Human infrarenal aorta: control wall, aneurysm wall with and without attached thrombus, and mural thrombus (1 to 216 of 1299)

An abdominal aortic aneurysm is a progressive widening of the aorta below the renal arteries that can rupture if it is not repaired. Aneurysm tissue was collected during open surgical repair and grouped as aneurysm wall without attached thrombus, aneurysm wall with thrombus attached, and the intraluminal mural thrombus itself, a layered clot of fibrin, blood cells and platelets. Control infrarenal aorta came from deceased donors of similar age without aneurysm.

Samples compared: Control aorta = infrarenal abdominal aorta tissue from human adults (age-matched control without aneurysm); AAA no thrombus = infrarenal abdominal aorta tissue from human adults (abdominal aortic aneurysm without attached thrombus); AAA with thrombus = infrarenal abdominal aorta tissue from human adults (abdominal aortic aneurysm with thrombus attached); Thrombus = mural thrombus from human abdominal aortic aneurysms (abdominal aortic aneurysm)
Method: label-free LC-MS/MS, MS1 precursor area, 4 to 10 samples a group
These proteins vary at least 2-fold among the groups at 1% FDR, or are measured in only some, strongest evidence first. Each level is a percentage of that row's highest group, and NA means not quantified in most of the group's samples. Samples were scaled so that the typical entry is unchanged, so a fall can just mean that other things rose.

SLC2A3 (Solute carrier family 2, facilitated glucose transporter member 3) [Control aorta = <1, AAA no thrombus = 6, AAA with thrombus = 6, Thrombus = 100]
LTF (Lactotransferrin) [Control aorta = <1, AAA no thrombus = 22, AAA with thrombus = 21, Thrombus = 100]
ITGA2B (Integrin alpha-IIb) [Control aorta = <1, AAA no thrombus = 2, AAA with thrombus = 19, Thrombus = 100]
SPTA1 (Spectrin alpha chain, erythrocytic 1) [Control aorta = <1, AAA no thrombus = 28, AAA with thrombus = 34, Thrombus = 100]
F5 (Coagulation factor V) [Control aorta = <1, AAA no thrombus = 5, AAA with thrombus = 43, Thrombus = 100]
MPO (Myeloperoxidase) [Control aorta = <1, AAA no thrombus = 16, AAA with thrombus = 28, Thrombus = 100]
CNN1 (Calponin-1) [Control aorta = 100, AAA no thrombus = 6, AAA with thrombus = 6, Thrombus = <1]
AZU1 (Azurocidin) [Control aorta = <1, AAA no thrombus = 70, AAA with thrombus = 44, Thrombus = 100]
SLC4A1 (Band 3 anion transport protein) [Control aorta = <1, AAA no thrombus = 20, AAA with thrombus = 47, Thrombus = 100]
SOD3 (Extracellular superoxide dismutase [Cu-Zn]) [Control aorta = 100, AAA no thrombus = 12, AAA with thrombus = 19, Thrombus = <1]
S100A12 (Protein S100-A12) [Control aorta = <1, AAA no thrombus = 25, AAA with thrombus = 14, Thrombus = 100]
HBB (Hemoglobin subunit beta) [Control aorta = 1, AAA no thrombus = 28, AAA with thrombus = 47, Thrombus = 100]
PRTN3 (Myeloblastin) [Control aorta = <1, AAA no thrombus = 19, AAA with thrombus = 16, Thrombus = 100]
HBD (Hemoglobin subunit delta) [Control aorta = 1, AAA no thrombus = 24, AAA with thrombus = 44, Thrombus = 100]
CAMP (Cathelicidin antimicrobial peptide) [Control aorta = <1, AAA no thrombus = 28, AAA with thrombus = 32, Thrombus = 100]
CAT (Catalase) [Control aorta = 2, AAA no thrombus = 17, AAA with thrombus = 33, Thrombus = 100]
CA2 (Carbonic anhydrase 2) [Control aorta = 1, AAA no thrombus = 29, AAA with thrombus = 45, Thrombus = 100]
ANK1 (Ankyrin-1) [Control aorta = 1, AAA no thrombus = 28, AAA with thrombus = 37, Thrombus = 100]
HBA1 (Hemoglobin subunit alpha) [Control aorta = 1, AAA no thrombus = 21, AAA with thrombus = 49, Thrombus = 100]
S100A9 (Protein S100-A9) [Control aorta = <1, AAA no thrombus = 17, AAA with thrombus = 16, Thrombus = 100]
ADH1B (All-trans-retinol dehydrogenase [NAD(+)] ADH1B) [Control aorta = 100, AAA no thrombus = 23, AAA with thrombus = 13, Thrombus = 1]
SPTB (Spectrin beta chain, erythrocytic) [Control aorta = 1, AAA no thrombus = 31, AAA with thrombus = 32, Thrombus = 100]
TES (Testin) [Control aorta = 100, AAA no thrombus = 19, AAA with thrombus = 5, Thrombus = <1]
CA1 (Carbonic anhydrase 1) [Control aorta = <1, AAA no thrombus = 35, AAA with thrombus = 46, Thrombus = 100]
TUBB1 (Tubulin beta-1 chain) [Control aorta = <1, AAA no thrombus = 7, AAA with thrombus = NA, Thrombus = 100]
PLEK (Pleckstrin) [Control aorta = 1, AAA no thrombus = 12, AAA with thrombus = 28, Thrombus = 100]
PARVB (Beta-parvin) [Control aorta = <1, AAA no thrombus = 14, AAA with thrombus = 24, Thrombus = 100]
PPBP (Platelet basic protein) [Control aorta = <1, AAA no thrombus = 3, AAA with thrombus = 13, Thrombus = 100]
PF4V1 (Platelet factor 4 variant) [Control aorta = <1, AAA no thrombus = 9, AAA with thrombus = 17, Thrombus = 100]
MMP1 (Interstitial collagenase) [Control aorta = 1, AAA no thrombus = 43, AAA with thrombus = 48, Thrombus = 100]
LCN2 (Neutrophil gelatinase-associated lipocalin) [Control aorta = <1, AAA no thrombus = 12, AAA with thrombus = 25, Thrombus = 100]
S100A8 (Protein S100-A8) [Control aorta = 1, AAA no thrombus = 20, AAA with thrombus = 14, Thrombus = 100]
IGHV2-70 (Immunoglobulin heavy variable 2-70) [Control aorta = <1, AAA no thrombus = 6, AAA with thrombus = 100, Thrombus = 94]
RAC2 (Ras-related C3 botulinum toxin substrate 2) [Control aorta = 3, AAA no thrombus = 81, AAA with thrombus = 43, Thrombus = 100]
TAGLN (Transgelin) [Control aorta = 100, AAA no thrombus = 13, AAA with thrombus = 6, Thrombus = 2]
CRYAB (Alpha-crystallin B chain) [Control aorta = 100, AAA no thrombus = 15, AAA with thrombus = 9, Thrombus = 2]
FBN1 (Fibrillin-1) [Control aorta = 56, AAA no thrombus = 100, AAA with thrombus = 22, Thrombus = 2]
TPM2 (Tropomyosin beta chain) [Control aorta = 100, AAA no thrombus = 16, AAA with thrombus = 8, Thrombus = 1]
SMAP (Small acidic protein) [Control aorta = 2, AAA no thrombus = NA, AAA with thrombus = 17, Thrombus = 100]
PNP (Purine nucleoside phosphorylase) [Control aorta = 2, AAA no thrombus = 22, AAA with thrombus = 31, Thrombus = 100]
EPB42 (Protein 4.2) [Control aorta = 2, AAA no thrombus = 17, AAA with thrombus = 35, Thrombus = 100]
CPN2 (Carboxypeptidase N subunit 2) [Control aorta = 1, AAA no thrombus = 6, AAA with thrombus = 100, Thrombus = 97]
FERMT3 (Fermitin family homolog 3) [Control aorta = 2, AAA no thrombus = 15, AAA with thrombus = 16, Thrombus = 100]
CFHR3 (Complement factor H-related protein 3) [Control aorta = 1, AAA no thrombus = 5, AAA with thrombus = 100, Thrombus = 76]
PZP (Pregnancy zone protein) [Control aorta = 1, AAA no thrombus = 1, AAA with thrombus = 100, Thrombus = 31]
AHSP (Alpha-hemoglobin-stabilizing protein) [Control aorta = <1, AAA no thrombus = 22, AAA with thrombus = 40, Thrombus = 100]
AOC3 (Amine oxidase [copper-containing] 3) [Control aorta = 100, AAA no thrombus = 24, AAA with thrombus = 11, Thrombus = 2]
APOC3 (Apolipoprotein C-III) [Control aorta = 1, AAA no thrombus = 4, AAA with thrombus = 61, Thrombus = 100]
HSPB1 (Heat shock protein beta-1) [Control aorta = 100, AAA no thrombus = 15, AAA with thrombus = 8, Thrombus = 3]
BIN2 (Bridging integrator 2) [Control aorta = 1, AAA no thrombus = 11, AAA with thrombus = 15, Thrombus = 100]
ITGAM (Integrin alpha-M) [Control aorta = 2, AAA no thrombus = 35, AAA with thrombus = 24, Thrombus = 100]
RPL19 (Large ribosomal subunit protein eL19) [Control aorta = 100, AAA no thrombus = 28, AAA with thrombus = 6, Thrombus = 2]
GP1BB (Platelet glycoprotein Ib beta chain) [Control aorta = <1, AAA no thrombus = <1, AAA with thrombus = 11, Thrombus = 100]
OGN (Mimecan) [Control aorta = 100, AAA no thrombus = 29, AAA with thrombus = 10, Thrombus = <1]
IGHV3-23 (Immunoglobulin heavy variable 3-23) [Control aorta = 2, AAA no thrombus = 7, AAA with thrombus = 100, Thrombus = 97]
BPGM (Bisphosphoglycerate mutase) [Control aorta = 2, AAA no thrombus = 30, AAA with thrombus = 38, Thrombus = 100]
FBLIM1 (Filamin-binding LIM protein 1) [Control aorta = 100, AAA no thrombus = 4, AAA with thrombus = 12, Thrombus = 3]
FETUB (Fetuin-B) [Control aorta = 2, AAA no thrombus = 9, AAA with thrombus = 45, Thrombus = 100]
RRAS (Ras-related protein R-Ras) [Control aorta = 100, AAA no thrombus = 21, AAA with thrombus = 23, Thrombus = 2]
FCN3 (Ficolin-3) [Control aorta = 1, AAA no thrombus = 6, AAA with thrombus = 100, Thrombus = 85]
SLC2A1 (Solute carrier family 2, facilitated glucose transporter member 1) [Control aorta = 3, AAA no thrombus = 17, AAA with thrombus = 34, Thrombus = 100]
FHL1 (Four and a half LIM domains protein 1) [Control aorta = 100, AAA no thrombus = 9, AAA with thrombus = 18, Thrombus = 3]
DDAH2 (Putative hydrolase DDAH2) [Control aorta = 100, AAA no thrombus = 47, AAA with thrombus = 17, Thrombus = 3]
IGLV3-19 (Immunoglobulin lambda variable 3-19) [Control aorta = 2, AAA no thrombus = 12, AAA with thrombus = 100, Thrombus = 97]
PLG (Plasminogen) [Control aorta = 1, AAA no thrombus = 6, AAA with thrombus = 100, Thrombus = 74]
CNN3 (Calponin-3) [Control aorta = 100, AAA no thrombus = 19, AAA with thrombus = 33, Thrombus = 2]
ADD2 (Beta-adducin) [Control aorta = 1, AAA no thrombus = 15, AAA with thrombus = 30, Thrombus = 100]
MPP1 (55 kDa erythrocyte membrane protein) [Control aorta = 2, AAA no thrombus = 32, AAA with thrombus = 30, Thrombus = 100]
PDLIM7 (PDZ and LIM domain protein 7) [Control aorta = 100, AAA no thrombus = 15, AAA with thrombus = 5, Thrombus = 3]
APOM (Apolipoprotein M) [Control aorta = <1, AAA no thrombus = 4, AAA with thrombus = 100, Thrombus = 29]
THBS1 (Thrombospondin-1) [Control aorta = 2, AAA no thrombus = 31, AAA with thrombus = 52, Thrombus = 100]
MMRN1 (Multimerin-1) [Control aorta = 1, AAA no thrombus = 10, AAA with thrombus = 22, Thrombus = 100]
CAVIN1 (Caveolae-associated protein 1) [Control aorta = 100, AAA no thrombus = 42, AAA with thrombus = 8, Thrombus = 3]
CALD1 (Caldesmon) [Control aorta = 100, AAA no thrombus = 20, AAA with thrombus = 4, Thrombus = 2]
FGA (Fibrinogen alpha chain) [Control aorta = 2, AAA no thrombus = 9, AAA with thrombus = 81, Thrombus = 100]
IGHV3-7 (Immunoglobulin heavy variable 3-7) [Control aorta = 2, AAA no thrombus = 6, AAA with thrombus = 100, Thrombus = 98]
C4BPA (C4b-binding protein alpha chain) [Control aorta = 1, AAA no thrombus = 9, AAA with thrombus = 100, Thrombus = 56]
PON1 (Serum paraoxonase/arylesterase 1) [Control aorta = <1, AAA no thrombus = 14, AAA with thrombus = 100, Thrombus = 62]
FGB (Fibrinogen beta chain) [Control aorta = 3, AAA no thrombus = 12, AAA with thrombus = 89, Thrombus = 100]
HP (Haptoglobin) [Control aorta = 1, AAA no thrombus = 6, AAA with thrombus = 100, Thrombus = 62]
F2 (Prothrombin) [Control aorta = 1, AAA no thrombus = 5, AAA with thrombus = 100, Thrombus = 44]
IGHM (Immunoglobulin heavy constant mu) [Control aorta = 1, AAA no thrombus = 4, AAA with thrombus = 100, Thrombus = 52]
GPLD1 (Phosphatidylinositol-glycan-specific phospholipase D) [Control aorta = <1, AAA no thrombus = 6, AAA with thrombus = 100, Thrombus = 74]
PRELP (Prolargin) [Control aorta = 100, AAA no thrombus = 88, AAA with thrombus = 67, Thrombus = 2]
EPB41 (Protein 4.1) [Control aorta = 4, AAA no thrombus = 21, AAA with thrombus = 39, Thrombus = 100]
ITGA6 (Integrin alpha-6) [Control aorta = 1, AAA no thrombus = 14, AAA with thrombus = 56, Thrombus = 100]
RBP4 (Retinol-binding protein 4) [Control aorta = 3, AAA no thrombus = 10, AAA with thrombus = 61, Thrombus = 100]
IGHV1-46 (Immunoglobulin heavy variable 1-46) [Control aorta = 2, AAA no thrombus = 5, AAA with thrombus = 33, Thrombus = 100]
CPB2 (Carboxypeptidase B2) [Control aorta = 1, AAA no thrombus = 5, AAA with thrombus = 100, Thrombus = 20]
APOL1 (Apolipoprotein L1) [Control aorta = 1, AAA no thrombus = 5, AAA with thrombus = 100, Thrombus = 53]
COL6A3 (Collagen alpha-3(VI) chain) [Control aorta = 41, AAA no thrombus = 100, AAA with thrombus = 24, Thrombus = 3]
HPR (Haptoglobin-related protein) [Control aorta = <1, AAA no thrombus = 5, AAA with thrombus = 100, Thrombus = 68]
ADIRF (Adipogenesis regulatory factor) [Control aorta = 100, AAA no thrombus = 13, AAA with thrombus = 11, Thrombus = 3]
LPP (Lipoma-preferred partner) [Control aorta = 100, AAA no thrombus = 12, AAA with thrombus = 17, Thrombus = 3]
MMP12 (Macrophage metalloelastase) [Control aorta = 1, AAA no thrombus = 64, AAA with thrombus = 100, Thrombus = 68]
CSRP1 (Cysteine and glycine-rich protein 1) [Control aorta = 100, AAA no thrombus = 17, AAA with thrombus = 6, Thrombus = 3]
IGLV7-43 (Immunoglobulin lambda variable 7-43) [Control aorta = 2, AAA no thrombus = 5, AAA with thrombus = 93, Thrombus = 100]
IGHV1-2 (Immunoglobulin heavy variable 1-2) [Control aorta = 1, AAA no thrombus = 6, AAA with thrombus = 41, Thrombus = 100]
SAA4 (Serum amyloid A-4 protein) [Control aorta = 1, AAA no thrombus = 3, AAA with thrombus = 100, Thrombus = 52]
LTBP1 (Latent-transforming growth factor beta-binding protein 1) [Control aorta = 100, AAA no thrombus = 1, AAA with thrombus = 44, Thrombus = 4]
APOA2 (Apolipoprotein A-II) [Control aorta = 2, AAA no thrombus = 9, AAA with thrombus = 98, Thrombus = 100]
LMNB1 (Lamin-B1) [Control aorta = 3, AAA no thrombus = 100, AAA with thrombus = 20, Thrombus = 34]
PRDX2 (Peroxiredoxin-2) [Control aorta = 6, AAA no thrombus = 27, AAA with thrombus = 46, Thrombus = 100]
IGLC2 (Ig lambda-2 chain C regions) [Control aorta = 2, AAA no thrombus = 9, AAA with thrombus = 100, Thrombus = 79]
CLC (Galectin-10) [Control aorta = 2, AAA no thrombus = 11, AAA with thrombus = 31, Thrombus = 100]
HABP2 (Factor VII-activating protease) [Control aorta = 3, AAA no thrombus = 22, AAA with thrombus = 82, Thrombus = 100]
SERPINA7 (Thyroxine-binding globulin) [Control aorta = 3, AAA no thrombus = 7, AAA with thrombus = 63, Thrombus = 100]
TNKS1BP1 (182 kDa tankyrase-1-binding protein) [Control aorta = 2, AAA no thrombus = 9, AAA with thrombus = 95, Thrombus = 100]
COL1A2 (Collagen alpha-2(I) chain) [Control aorta = 70, AAA no thrombus = 100, AAA with thrombus = 47, Thrombus = 1]
IGHG4 (Immunoglobulin heavy constant gamma 4) [Control aorta = <1, AAA no thrombus = 9, AAA with thrombus = 100, Thrombus = 27]
MNDA (Myeloid cell nuclear differentiation antigen) [Control aorta = 4, AAA no thrombus = 36, AAA with thrombus = 64, Thrombus = 100]
PALLD (Palladin) [Control aorta = 100, AAA no thrombus = 15, AAA with thrombus = 15, Thrombus = 4]
UCHL1 (Ubiquitin carboxyl-terminal hydrolase isozyme L1) [Control aorta = 100, AAA no thrombus = 46, AAA with thrombus = 33, Thrombus = 4]
IGHG2 (Immunoglobulin heavy constant gamma 2) [Control aorta = 2, AAA no thrombus = 3, AAA with thrombus = 100, Thrombus = 38]
DDI2 (Protein DDI1 homolog 2) [Control aorta = 3, AAA no thrombus = 23, AAA with thrombus = 25, Thrombus = 100]
APOB (Apolipoprotein B-100) [Control aorta = 1, AAA no thrombus = 6, AAA with thrombus = 100, Thrombus = 60]
ITIH2 (Inter-alpha-trypsin inhibitor heavy chain H2) [Control aorta = 1, AAA no thrombus = 7, AAA with thrombus = 100, Thrombus = 49]
MFAP4 (Microfibril-associated glycoprotein 4) [Control aorta = 100, AAA no thrombus = 5, AAA with thrombus = 7, Thrombus = 2]
CSPG4 (Chondroitin sulfate proteoglycan 4) [Control aorta = 100, AAA no thrombus = 10, AAA with thrombus = 12, Thrombus = 4]
CD36 (Platelet glycoprotein 4) [Control aorta = 3, AAA no thrombus = 46, AAA with thrombus = 52, Thrombus = 100]
ITIH4 (35 kDa inter-alpha-trypsin inhibitor heavy chain H4) [Control aorta = 2, AAA no thrombus = 7, AAA with thrombus = 100, Thrombus = 87]
OPA1 (Dynamin-like GTPase OPA1, mitochondrial) [Control aorta = 2, AAA no thrombus = 11, AAA with thrombus = 64, Thrombus = 100]
SERPIND1 (Heparin cofactor 2) [Control aorta = 2, AAA no thrombus = 11, AAA with thrombus = 100, Thrombus = 66]
DMTN (Dematin) [Control aorta = 4, AAA no thrombus = 18, AAA with thrombus = 41, Thrombus = 100]
CORO1A (Coronin-1A) [Control aorta = 8, AAA no thrombus = 100, AAA with thrombus = 38, Thrombus = 98]
APOA1 (Apolipoprotein A-I) [Control aorta = 2, AAA no thrombus = 8, AAA with thrombus = 100, Thrombus = 86]
PTGIS (Prostacyclin synthase) [Control aorta = 100, AAA no thrombus = 35, AAA with thrombus = 21, Thrombus = 2]
PIGR (Polymeric immunoglobulin receptor) [Control aorta = <1, AAA no thrombus = 6, AAA with thrombus = 36, Thrombus = 100]
BGN (Biglycan) [Control aorta = 100, AAA no thrombus = 65, AAA with thrombus = 23, Thrombus = 4]
PDLIM3 (PDZ and LIM domain protein 3) [Control aorta = 100, AAA no thrombus = 5, AAA with thrombus = 6, Thrombus = 3]
AFM (Afamin) [Control aorta = 2, AAA no thrombus = 12, AAA with thrombus = 66, Thrombus = 100]
F10 (Coagulation factor X) [Control aorta = 1, AAA no thrombus = 8, AAA with thrombus = 100, Thrombus = 20]
TPM1 (Tropomyosin alpha-1 chain) [Control aorta = 100, AAA no thrombus = 23, AAA with thrombus = 26, Thrombus = 2]
LMOD1 (Leiomodin-1) [Control aorta = 100, AAA no thrombus = 14, AAA with thrombus = 4, Thrombus = 6]
A2M (Alpha-2-macroglobulin) [Control aorta = 2, AAA no thrombus = 6, AAA with thrombus = 74, Thrombus = 100]
C3 (Complement C3) [Control aorta = 4, AAA no thrombus = 8, AAA with thrombus = 94, Thrombus = 100]
PROS1 (Vitamin K-dependent protein S) [Control aorta = 3, AAA no thrombus = 8, AAA with thrombus = 100, Thrombus = 48]
SORBS1 (Sorbin and SH3 domain-containing protein 1) [Control aorta = 100, AAA no thrombus = 10, AAA with thrombus = 16, Thrombus = 4]
CLIC4 (Chloride intracellular channel protein 4) [Control aorta = 100, AAA no thrombus = 18, AAA with thrombus = 9, Thrombus = 5]
BLVRB (Flavin reductase (NADPH)) [Control aorta = 8, AAA no thrombus = 29, AAA with thrombus = 54, Thrombus = 100]
MAP4 (Microtubule-associated protein 4) [Control aorta = 100, AAA no thrombus = 34, AAA with thrombus = 42, Thrombus = 7]
PPP1R12A (Protein phosphatase 1 regulatory subunit 12A) [Control aorta = 100, AAA no thrombus = 26, AAA with thrombus = 15, Thrombus = 5]
PROC (Vitamin K-dependent protein C) [Control aorta = 2, AAA no thrombus = 7, AAA with thrombus = 100, Thrombus = 44]
IGFALS (Insulin-like growth factor-binding protein complex acid labile subunit) [Control aorta = 4, AAA no thrombus = 11, AAA with thrombus = 100, Thrombus = 48]
LMCD1 (LIM and cysteine-rich domains protein 1) [Control aorta = 100, AAA no thrombus = 8, AAA with thrombus = 9, Thrombus = 4]
FERMT2 (Fermitin family homolog 2) [Control aorta = 100, AAA no thrombus = 12, AAA with thrombus = 7, Thrombus = 2]
EGFR (Epidermal growth factor receptor) [Control aorta = 2, AAA no thrombus = NA, AAA with thrombus = NA, Thrombus = 100]
C5 (Complement C5) [Control aorta = 3, AAA no thrombus = 7, AAA with thrombus = 100, Thrombus = 41]
PLA2G7 (Platelet-activating factor acetylhydrolase) [Control aorta = 2, AAA no thrombus = 10, AAA with thrombus = 100, Thrombus = 47]
NIBAN1 (Protein Niban 1) [Control aorta = 100, AAA no thrombus = 13, AAA with thrombus = 8, Thrombus = 5]
APOC1 (Apolipoprotein C-I) [Control aorta = 2, AAA no thrombus = 7, AAA with thrombus = 100, Thrombus = 74]
JCHAIN (Immunoglobulin J chain) [Control aorta = 2, AAA no thrombus = 7, AAA with thrombus = 100, Thrombus = 80]
C4A (Complement C4-A) [Control aorta = 3, AAA no thrombus = 7, AAA with thrombus = 100, Thrombus = 75]
CPN1 (Carboxypeptidase N catalytic chain) [Control aorta = 2, AAA no thrombus = 5, AAA with thrombus = 100, Thrombus = 58]
SET (Protein SET) [Control aorta = 63, AAA no thrombus = 100, AAA with thrombus = 66, Thrombus = 6]
IGLV3-21 (Immunoglobulin lambda variable 3-21) [Control aorta = 2, AAA no thrombus = 12, AAA with thrombus = 100, Thrombus = 81]
HRG (Histidine-rich glycoprotein) [Control aorta = 6, AAA no thrombus = 17, AAA with thrombus = 99, Thrombus = 100]
RPL13 (Large ribosomal subunit protein eL13) [Control aorta = 35, AAA no thrombus = 100, AAA with thrombus = 14, Thrombus = 5]
ITIH3 (Inter-alpha-trypsin inhibitor heavy chain H3) [Control aorta = 1, AAA no thrombus = 6, AAA with thrombus = 100, Thrombus = 47]
H4C1 (Histone H4) [Control aorta = 2, AAA no thrombus = 100, AAA with thrombus = 11, Thrombus = 24]
MASP1 (Mannan-binding lectin serine protease 1) [Control aorta = 2, AAA no thrombus = 12, AAA with thrombus = 100, Thrombus = 66]
KIF2A (Kinesin-like protein KIF2A) [Control aorta = 7, AAA no thrombus = 19, AAA with thrombus = NA, Thrombus = 100]
FBLN5 (Fibulin-5) [Control aorta = 100, AAA no thrombus = 7, AAA with thrombus = 10, Thrombus = 9]
SHBG (Sex hormone-binding globulin) [Control aorta = 2, AAA no thrombus = 6, AAA with thrombus = 100, Thrombus = 68]
IGHV4-34 (Immunoglobulin heavy variable 4-34) [Control aorta = 2, AAA no thrombus = 7, AAA with thrombus = 100, Thrombus = 67]
IGHG3 (Immunoglobulin heavy constant gamma 3) [Control aorta = 2, AAA no thrombus = 6, AAA with thrombus = 76, Thrombus = 100]
FRZB (Secreted frizzled-related protein 3) [Control aorta = 100, AAA no thrombus = 3, AAA with thrombus = 10, Thrombus = 8]
ITGB3 (Integrin beta-3) [Control aorta = 7, AAA no thrombus = 6, AAA with thrombus = 19, Thrombus = 100]
PSMA3 (Proteasome subunit alpha type-3) [Control aorta = 5, AAA no thrombus = 12, AAA with thrombus = 100, Thrombus = 84]
RPS4X (Small ribosomal subunit protein eS4, X isoform) [Control aorta = 50, AAA no thrombus = 100, AAA with thrombus = 20, Thrombus = 6]
CTSG (Cathepsin G) [Control aorta = 8, AAA no thrombus = 64, AAA with thrombus = 38, Thrombus = 100]
HSPB7 (Heat shock protein beta-7) [Control aorta = 100, AAA no thrombus = 3, AAA with thrombus = NA, Thrombus = NA]
H2BC11 (Histone H2B type 1-J) [Control aorta = 2, AAA no thrombus = 100, AAA with thrombus = 12, Thrombus = 18]
SMTN (Smoothelin) [Control aorta = 100, AAA no thrombus = 4, AAA with thrombus = 12, Thrombus = 10]
TOMM22 (Mitochondrial import receptor subunit TOM22 homolog) [Control aorta = 2, AAA no thrombus = 45, AAA with thrombus = 100, Thrombus = NA]
CP (Ceruloplasmin) [Control aorta = 4, AAA no thrombus = 15, AAA with thrombus = 100, Thrombus = 94]
GCLC (Glutamate--cysteine ligase catalytic subunit) [Control aorta = 4, AAA no thrombus = 20, AAA with thrombus = 24, Thrombus = 100]
FTL (Ferritin light chain) [Control aorta = 2, AAA no thrombus = 73, AAA with thrombus = 39, Thrombus = 100]
LCAT (Phosphatidylcholine-sterol acyltransferase) [Control aorta = 2, AAA no thrombus = NA, AAA with thrombus = 100, Thrombus = 25]
H1-5 (Histone H1.5) [Control aorta = 6, AAA no thrombus = 100, AAA with thrombus = 37, Thrombus = 75]
RPL8 (Large ribosomal subunit protein uL2) [Control aorta = 49, AAA no thrombus = 100, AAA with thrombus = 20, Thrombus = 5]
PDLIM2 (PDZ and LIM domain protein 2) [Control aorta = 100, AAA no thrombus = 8, AAA with thrombus = 6, Thrombus = 21]
CRIP2 (Cysteine-rich protein 2) [Control aorta = 100, AAA no thrombus = 7, AAA with thrombus = 19, Thrombus = NA]
PTPRC (Receptor-type tyrosine-protein phosphatase C) [Control aorta = 4, AAA no thrombus = 100, AAA with thrombus = 40, Thrombus = 66]
HAPLN1 (Hyaluronan and proteoglycan link protein 1) [Control aorta = 100, AAA no thrombus = 5, AAA with thrombus = 16, Thrombus = 14]
ALDH1B1 (Aldehyde dehydrogenase X, mitochondrial) [Control aorta = 100, AAA no thrombus = 31, AAA with thrombus = 16, Thrombus = 2]
RPL11 (Large ribosomal subunit protein uL5) [Control aorta = 46, AAA no thrombus = 100, AAA with thrombus = 19, Thrombus = 6]
KLKB1 (Plasma kallikrein heavy chain) [Control aorta = 2, AAA no thrombus = 7, AAA with thrombus = 100, Thrombus = 41]
DSTN (Destrin) [Control aorta = 100, AAA no thrombus = 11, AAA with thrombus = 16, Thrombus = 4]
SUSD5 (Sushi domain-containing protein 5) [Control aorta = 100, AAA no thrombus = 5, AAA with thrombus = 11, Thrombus = 23]
SBDS (Ribosome maturation protein SBDS) [Control aorta = 100, AAA no thrombus = 35, AAA with thrombus = 11, Thrombus = 9]
SERPINF2 (Alpha-2-antiplasmin) [Control aorta = 3, AAA no thrombus = 4, AAA with thrombus = 100, Thrombus = 69]
MYH11 (Myosin-11) [Control aorta = 100, AAA no thrombus = 16, AAA with thrombus = 8, Thrombus = 13]
PSMA7 (Proteasome subunit alpha type-7) [Control aorta = 4, AAA no thrombus = 8, AAA with thrombus = 100, Thrombus = 39]
MBL2 (Mannose-binding protein C) [Control aorta = 3, AAA no thrombus = 6, AAA with thrombus = 100, Thrombus = 47]
ITGB2 (Integrin beta-2) [Control aorta = 8, AAA no thrombus = 91, AAA with thrombus = 49, Thrombus = 100]
RPL7 (Large ribosomal subunit protein uL30) [Control aorta = 52, AAA no thrombus = 100, AAA with thrombus = 68, Thrombus = 4]
HGFAC (Hepatocyte growth factor activator) [Control aorta = 5, AAA no thrombus = 8, AAA with thrombus = 73, Thrombus = 100]
ECM1 (Extracellular matrix protein 1) [Control aorta = 3, AAA no thrombus = 8, AAA with thrombus = 100, Thrombus = 95]
TGFB1I1 (Transforming growth factor beta-1-induced transcript 1 protein) [Control aorta = 100, AAA no thrombus = 24, AAA with thrombus = 10, Thrombus = 7]
C8G (Complement component C8 gamma chain) [Control aorta = 4, AAA no thrombus = 13, AAA with thrombus = 100, Thrombus = 44]
IGHA1 (Immunoglobulin heavy constant alpha 1) [Control aorta = 2, AAA no thrombus = 14, AAA with thrombus = 100, Thrombus = 81]
CFHR1 (Complement factor H-related protein 1) [Control aorta = 4, AAA no thrombus = 6, AAA with thrombus = 100, Thrombus = 72]
PKLR (Pyruvate kinase PKLR) [Control aorta = 3, AAA no thrombus = 31, AAA with thrombus = 37, Thrombus = 100]
HIST2H2BF (Histone H2B) [Control aorta = 2, AAA no thrombus = 100, AAA with thrombus = 8, Thrombus = 21]
TBXAS1 (Thromboxane-A synthase) [Control aorta = 3, AAA no thrombus = 25, AAA with thrombus = 10, Thrombus = 100]
PPP1R14A (Protein phosphatase 1 regulatory subunit 14A) [Control aorta = 100, AAA no thrombus = 2, AAA with thrombus = 6, Thrombus = NA]
CAVIN3 (Caveolae-associated protein 3) [Control aorta = 100, AAA no thrombus = 34, AAA with thrombus = 6, Thrombus = 3]
GSTM3 (Glutathione S-transferase Mu 3) [Control aorta = 100, AAA no thrombus = 27, AAA with thrombus = 28, Thrombus = 5]
CNDP1 (Beta-Ala-His dipeptidase) [Control aorta = 3, AAA no thrombus = 4, AAA with thrombus = 100, Thrombus = 95]
HMBS (Porphobilinogen deaminase) [Control aorta = 3, AAA no thrombus = 28, AAA with thrombus = 56, Thrombus = 100]
IGKV1D-33 (Immunoglobulin kappa variable 1D-33) [Control aorta = 1, AAA no thrombus = 8, AAA with thrombus = 62, Thrombus = 100]
RAB27B (Ras-related protein Rab-27B) [Control aorta = NA, AAA no thrombus = 3, AAA with thrombus = 36, Thrombus = 100]
IGHV3-48 (Immunoglobulin heavy variable 3-48) [Control aorta = 6, AAA no thrombus = 8, AAA with thrombus = 100, Thrombus = 75]
IGKV1D-12 (Immunoglobulin kappa variable 1D-12) [Control aorta = 4, AAA no thrombus = 11, AAA with thrombus = 100, Thrombus = 77]
RPS19 (Small ribosomal subunit protein eS19) [Control aorta = 55, AAA no thrombus = 100, AAA with thrombus = 24, Thrombus = 7]

Mural thrombus is highest in red cell proteins (hemoglobins, SPTA1, SLC4A1, ANK1, CA1), neutrophil granule proteins (MPO, LTF, AZU1, PRTN3, S100A12, CAMP, LCN2) and platelet proteins (ITGA2B, PPBP, PF4V1, PLEK, F5), which fits a clot rich in blood cells. Smooth muscle and healthy-wall proteins such as CNN1, TES, SOD3 and ADH1B peak in the control aorta and are much lower in aneurysm tissue, in line with the smooth muscle loss seen in aneurysms. Controls are post-mortem tissue while the aneurysm samples are surgical, and the aneurysm wall carries blood and thrombus material, so some differences may reflect tissue source and blood content rather than disease alone.